**Mouse kidney proteome under caloric restriction, with or without 20-HETE supplementation**

Male C57BL/6 mice were fed freely or kept on 30% food restriction for four weeks before their kidneys were taken at 14 weeks of age. For the 8 days before nephrectomy, restricted mice got daily intraperitoneal injections of 20-HETE or vehicle, and freely fed mice got vehicle. 20-HETE (20-hydroxyeicosatetraenoic acid) is a vasoactive eicosanoid that CYP4A and CYP4F omega-hydroxylases make from arachidonic acid. Caloric restriction is studied as a way to precondition the kidney against injury.

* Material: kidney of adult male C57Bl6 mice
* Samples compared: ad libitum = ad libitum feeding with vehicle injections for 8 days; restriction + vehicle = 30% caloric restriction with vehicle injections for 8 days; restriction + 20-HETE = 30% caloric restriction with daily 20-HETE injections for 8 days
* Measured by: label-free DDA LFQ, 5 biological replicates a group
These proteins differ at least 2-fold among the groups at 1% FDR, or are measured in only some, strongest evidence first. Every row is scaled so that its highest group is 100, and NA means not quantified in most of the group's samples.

| symbol | protein | ad libitum | restriction + vehicle | restriction + 20-HETE |
| --- | --- | --- | --- | --- |
| Cyp4a14 | Cytochrome P450 4A14 | 5 | 100 | 51 |
| Appl2 | DCC-interacting protein 13-beta | 100 | 79 | 20 |
| Cyp4a10 | Cytochrome P450 4A10 | 30 | 100 | 84 |
| Hpd | 4-hydroxyphenylpyruvate dioxygenase | 30 | 100 | 85 |
| Cyp2d9 | Cytochrome P450 2D9 | 43 | 100 | 88 |
| Lman2l | VIP36-like protein | 40 | 100 | 37 |
| Idi1 | Isopentenyl-diphosphate Delta-isomerase 1 | 100 | 45 | 50 |
| Aldh1a7 | Aldehyde dehydrogenase, cytosolic 1 | 43 | 97 | 100 |
| Chil3 | Chitinase-like protein 3 | 44 | 100 | 95 |
| Ugt2b17 | UDP-glucuronosyltransferase 2B17 | 100 | 55 | 44 |
| Cbr1 | Carbonyl reductase [NADPH] 1 | 44 | 100 | 88 |
| Psat1 | Phosphoserine aminotransferase | 45 | 100 | 76 |
| Aldh1a1 | Aldehyde dehydrogenase 1A1 | 46 | 100 | 86 |
| Cyp2d26 | Cytochrome P450 2D26 | 43 | 100 | 75 |
| Agps | Alkyldihydroxyacetonephosphate synthase, peroxisomal | 100 | 54 | 49 |

Very few proteins differ between the diets. The 20-HETE-producing omega-hydroxylases Cyp4a14 and Cyp4a10, which PPARα induces during fasting, are higher in both restricted groups, and Cyp4a14 is about half as high in 20-HETE-treated as in vehicle-treated restricted kidneys. Hpd, Cyp2d9, Cbr1, Aldh1a1 and Psat1 also rise with restriction, while the cholesterol-synthesis enzyme Idi1, Agps and Ugt2b17 are highest with free feeding.